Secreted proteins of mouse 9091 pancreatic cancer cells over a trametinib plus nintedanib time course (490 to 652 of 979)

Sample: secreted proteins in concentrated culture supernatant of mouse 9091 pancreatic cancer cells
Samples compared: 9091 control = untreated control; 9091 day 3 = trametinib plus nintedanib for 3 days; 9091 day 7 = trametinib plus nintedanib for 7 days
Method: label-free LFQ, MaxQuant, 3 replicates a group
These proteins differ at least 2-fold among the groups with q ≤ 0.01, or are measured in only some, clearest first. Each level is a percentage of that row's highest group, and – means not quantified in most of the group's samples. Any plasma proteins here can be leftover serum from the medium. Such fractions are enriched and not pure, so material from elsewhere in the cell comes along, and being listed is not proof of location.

Symbol	Accession	Protein	9091 control	9091 day 3	9091 day 7
Creld2	Q9CYA0	Protein disulfide isomerase Creld2	100	33	56
Myh10	Q61879	Myosin-10	25	49	100
Tor1aip1	Q921T2	Torsin-1A-interacting protein 1	28	49	100
Mrc2	Q64449	C-type mannose receptor 2	17	66	100
Mfap5	Q9QZJ6	Microfibrillar-associated protein 5	–	31	100
Marcksl1	P28667	MARCKS-related protein	32	56	100
Ddx1	Q91VR5	ATP-dependent RNA helicase DDX1	39	100	79
Ppt1	O88531	Palmitoyl-protein thioesterase 1	100	41	48
Plau	P06869	Urokinase-type plasminogen activator	100	28	87
Atp6v1h	Q8BVE3	V-type proton ATPase subunit H	28	79	100
Eif4g2	Q62448	Eukaryotic translation initiation factor 4 gamma 2	100	29	27
Mmp14	P53690	Matrix metalloproteinase-14	38	100	90
Ccn1	P18406	CCN family member 1	100	19	26
Celsr2	Q9R0M0	Cadherin EGF LAG seven-pass G-type receptor 2	100	36	48
Hmga1	P17095	High mobility group protein HMG-I/HMG-Y	100	39	59
Snx7	Q9CY18	Sorting nexin-7	100	33	47
C1s1	Q8CG14	Complement C1s-1 subcomponent	–	44	100
Rsl1d1	Q8BVY0	Ribosomal L1 domain-containing protein 1	100	32	34
Hspa5	P20029	Endoplasmic reticulum chaperone BiP	100	39	59
Scrib	Q80U72	Protein scribble homolog	100	34	35
Havcr2	Q8VIM0	Hepatitis A virus cellular receptor 2 homolog	100	28	–
Cdh2	P15116	Cadherin-2	41	71	100
Hnrnpl	Q8R081	Heterogeneous nuclear ribonucleoprotein L	38	100	89
Ezr	P26040	Ezrin	100	51	45
Fam20c	Q5MJS3	Extracellular serine/threonine protein kinase FAM20C	100	48	33
Matr3	Q8K310	Matrin-3	31	90	100
Acat2	Q8CAY6	Acetyl-CoA acetyltransferase, cytosolic	37	100	51
Serpinf1	P97298	Pigment epithelium-derived factor	100	33	38
Apip	Q9WVQ5	Methylthioribulose-1-phosphate dehydratase	30	85	100
Marcks	P26645	Myristoylated alanine-rich C-kinase substrate	39	65	100
Acly	Q91V92	ATP-citrate synthase	61	100	41
Acin1	Q9JIX8	Apoptotic chromatin condensation inducer in the nucleus	31	82	100
Erp29	P57759	Endoplasmic reticulum resident protein 29	100	37	55
Cope	O89079	Coatomer subunit epsilon	43	100	96
Myg1	Q9JK81	MYG1 exonuclease	39	100	80
Hnrnpll	Q921F4	Heterogeneous nuclear ribonucleoprotein L-like	37	94	100
Atox1	O08997	Copper transport protein ATOX1	45	97	100
Emd	O08579	Emerin	–	27	100
Galk1	Q9R0N0	Galactokinase	30	100	58
Mt1	P02802	Metallothionein-1	32	100	57
Dtd2	Q8BHA3	D-aminoacyl-tRNA deacylase 2	39	75	100
Aldh7a1	Q9DBF1	Alpha-aminoadipic semialdehyde dehydrogenase	40	91	100
Lamc1	P02468	Laminin subunit gamma-1	100	36	64
Ckap4	Q8BMK4	Cytoskeleton-associated protein 4	74	32	100
Clic1	Q9Z1Q5	Chloride intracellular channel protein 1	100	67	43
Igsf8	Q8R366	Immunoglobulin superfamily member 8	100	38	37
Jmjd7	P0C872	Bifunctional peptidase and (3S)-lysyl hydroxylase Jmjd7	100	38	50
Gtf2f2	Q8R0A0	General transcription factor IIF subunit 2	–	28	100
Taldo1	Q93092	Transaldolase	40	100	100
Fxr1	Q61584	RNA-binding protein FXR1	100	39	39
Luc7l3	Q5SUF2	Luc7-like protein 3	27	74	100
Hnrnpu	Q8VEK3	Heterogeneous nuclear ribonucleoprotein U	36	69	100
Fkbp9	Q9Z247	Peptidyl-prolyl cis-trans isomerase FKBP9	30	28	100
Glo1	Q9CPU0	Lactoylglutathione lyase	43	88	100
Akr1e2	Q9DCT1	1,5-anhydro-D-fructose reductase	30	100	95
Npdc1	Q64322	Neural proliferation differentiation and control protein 1	100	28	–
Tns1	E9Q0S6	Tensin-1	35	76	100
Cbx3	P23198	Chromobox protein homolog 3	37	57	100
Ufm1	P61961	Ubiquitin-fold modifier 1	35	100	78
Ybx1	P62960	Y-box-binding protein 1	100	53	45
Flnb	Q80X90	Filamin-B	100	52	49
Sf3a2	Q62203	Splicing factor 3A subunit 2	33	92	100
Acp2	P24638	Lysosomal acid phosphatase	32	40	100
Vdac1	Q60932	Non-selective voltage-gated ion channel VDAC1	–	24	100
Gmps	Q3THK7	GMP synthase [glutamine-hydrolyzing]	23	100	76
B4galt1	P15535	Beta-1,4-galactosyltransferase 1	100	49	41
Clstn1	Q9EPL2	Calsyntenin-1	100	40	45
Msln	Q61468	Mesothelin	100	52	45
Gusb	P12265	Beta-glucuronidase	100	44	70
Lmo7	E9PYF4	LIM domain only 7	45	62	100
Ly75	Q60767	Lymphocyte antigen 75	100	25	–
Rab10	P61027	Ras-related protein Rab-10	100	34	67
Pnp	P23492	Purine nucleoside phosphorylase	40	100	82
Dnase2	P56542	Deoxyribonuclease-2-alpha	100	39	47
Colgalt1	Q8K297	Procollagen galactosyltransferase 1	100	32	53
Ppp4r2	Q0VGB7	Serine/threonine-protein phosphatase 4 regulatory subunit 2	32	88	100
Aga	Q64191	N(4)-(beta-N-acetylglucosaminyl)-L-asparaginase	100	45	60
Bcat1	P24288	Branched-chain-amino-acid aminotransferase, cytosolic	100	35	–
Pdia3	P27773	Protein disulfide-isomerase A3	100	45	78
Grhpr	Q91Z53	Glyoxylate reductase/hydroxypyruvate reductase	40	100	93
Acaa2	Q8BWT1	3-ketoacyl-CoA thiolase, mitochondrial	24	34	100
Pa2g4	P50580	Proliferation-associated protein 2G4	100	62	40
Chchd2	Q9D1L0	Coiled-coil-helix-coiled-coil-helix domain-containing protein 2	30	55	100
S100a13	P97352	Protein S100-A13	37	77	100
Tcof1	O08784	Treacle protein	39	84	100
Kpna3	O35344	Importin subunit alpha-4	100	50	40
Adam15	O88839	Disintegrin and metalloproteinase domain-containing protein 15	100	27	24
Mta2	Q9R190	Metastasis-associated protein MTA2	33	82	100
Galnt2	Q6PB93	Polypeptide N-acetylgalactosaminyltransferase 2	100	42	48
Col18a1	P39061	Collagen alpha-1(XVIII) chain	100	42	23
Stat1	P42225	Signal transducer and activator of transcription 1	100	49	33
Uso1	Q9Z1Z0	General vesicular transport factor p115	43	98	100
Pcolce	Q61398	Procollagen C-endopeptidase enhancer 1	100	41	45
Ipo5	Q8BKC5	Importin-5	100	75	44
Puf60	Q3UEB3	Poly(U)-binding-splicing factor PUF60	29	79	100
Lrrc59	Q922Q8	Leucine-rich repeat-containing protein 59	100	35	32
Arhgap1	Q5FWK3	Rho GTPase-activating protein 1	100	42	49
Adpgk	Q8VDL4	ADP-dependent glucokinase	100	29	25
Manea	Q6NXH2	Glycoprotein endo-alpha-1,2-mannosidase	100	30	39
Akr1b8	P45377	Aldose reductase-related protein 2	42	100	67
Myh14	Q6URW6	Myosin-14	100	44	41
Lrpprc	Q6PB66	Leucine-rich PPR motif-containing protein, mitochondrial	66	25	100
Psme1	P97371	Proteasome activator complex subunit 1	47	100	86
Prpf19	Q99KP6	Pre-mRNA-processing factor 19	41	100	77
Tgm2	P21981	Protein-glutamine gamma-glutamyltransferase 2	43	30	100
Lbr	Q3U9G9	Delta(14)-sterol reductase LBR	100	31	49
Rcn2	Q8BP92	Reticulocalbin-2	73	36	100
Cav1	P49817	Caveolin-1	100	25	77
Echdc1	Q9D9V3	Ethylmalonyl-CoA decarboxylase	32	100	82
Lta4h	P24527	Leukotriene A-4 hydrolase	45	100	86
Idi1	P58044	Isopentenyl-diphosphate Delta-isomerase 1	41	100	40
Coro1c	Q9WUM4	Coronin-1C	100	61	46
Dpysl2	O08553	Dihydropyrimidinase-related protein 2	49	100	79
Hsph1	Q61699	Heat shock protein 105 kDa	100	45	43
Fnbp1l	Q8K012	Formin-binding protein 1-like	66	31	100
Ipo9	Q91YE6	Importin-9	100	62	43
Ptprm	P28828	Receptor-type tyrosine-protein phosphatase mu	42	75	100
Vcam1	P29533	Vascular cell adhesion protein 1	100	65	45
Naa25	Q8BWZ3	N-alpha-acetyltransferase 25, NatB auxiliary subunit	100	85	31
Rgs10	Q9CQE5	Regulator of G-protein signaling 10	100	41	83
Npepps	Q11011	Puromycin-sensitive aminopeptidase	49	89	100
Gnai2	P08752	Guanine nucleotide-binding protein G(i) subunit alpha-2	100	43	78
Col4a2	P08122	Collagen alpha-2(IV) chain	100	23	91
Metrnl	Q8VE43	Meteorin-like protein	100	36	31
Farsa	Q8C0C7	Phenylalanine--tRNA ligase alpha subunit	36	100	98
Sfpq	Q8VIJ6	Splicing factor, proline- and glutamine-rich	39	100	88
Tgfbr3	O88393	Transforming growth factor beta receptor type 3	31	90	100
Uba3	Q8C878	NEDD8-activating enzyme E1 catalytic subunit	41	100	75
Col6a2	Q02788	Collagen alpha-2(VI) chain	24	56	100
Rpl10a	P53026	Large ribosomal subunit protein uL1	100	50	48
Pebp1	P70296	Phosphatidylethanolamine-binding protein 1	46	95	100
Acbd3	Q8BMP6	Golgi resident protein GCP60	39	80	100
Cd81	P35762	CD81 antigen	100	52	35
Nmral1	Q8K2T1	NmrA-like family domain-containing protein 1	37	94	100
Q3UST5	Q3UST5	UPF0764 protein C16orf89 homolog	100	30	52
Cnpy2	Q9QXT0	Protein canopy homolog 2	44	46	100
Serpinb9b	Q9DAV6	R86	41	100	71
Srpx	Q9R0M3	Sushi-repeat-containing protein SRPX	100	33	70
Rabep1	O35551	Rab GTPase-binding effector protein 1	38	91	100
Ipo4	Q8VI75	Importin-4	100	72	39
Timp2	P25785	Metalloproteinase inhibitor 2	100	45	47
Efnb2	P52800	Ephrin-B2	43	54	100
Atp6v1f	Q9D1K2	V-type proton ATPase subunit F	40	60	100
Glce	Q9EPS3	D-glucuronyl C5-epimerase	100	27	41
Add3	Q9QYB5	Gamma-adducin	48	34	100
Nt5c	Q9JM14	5'(3')-deoxyribonucleotidase, cytosolic type	43	100	80
Fkbp2	P45878	Peptidyl-prolyl cis-trans isomerase FKBP2	100	38	62
Fah	P35505	Fumarylacetoacetase	45	81	100
Arl6ip5	Q8R5J9	PRA1 family protein 3	100	29	48
Casp6	O08738	Caspase-6	38	100	69
Zc3h18	Q0P678	Zinc finger CCCH domain-containing protein 18	34	90	100
Tcea1	P10711	Transcription elongation factor A protein 1	27	100	98
Eml4	Q3UMY5	Echinoderm microtubule-associated protein-like 4	100	43	28
Asl	Q91YI0	Argininosuccinate lyase	48	100	90
Xxylt1	Q3U4G3	Xyloside xylosyltransferase 1	100	35	35
Cavin1	O54724	Caveolae-associated protein 1	100	47	73
Uap1l1	Q3TW96	UDP-N-acetylhexosamine pyrophosphorylase-like protein 1	49	100	88
Manba	Q8K2I4	Beta-mannosidase	100	49	66
Dnajb4	Q9D832	DnaJ homolog subfamily B member 4	42	89	100
Kpna4	O35343	Importin subunit alpha-3	100	54	46
Myh9	Q8VDD5	Myosin-9	100	49	59
Pcnp	Q6P8I4	PEST proteolytic signal-containing nuclear protein	30	100	86
Fdps	Q920E5	Farnesyl pyrophosphate synthase	85	100	42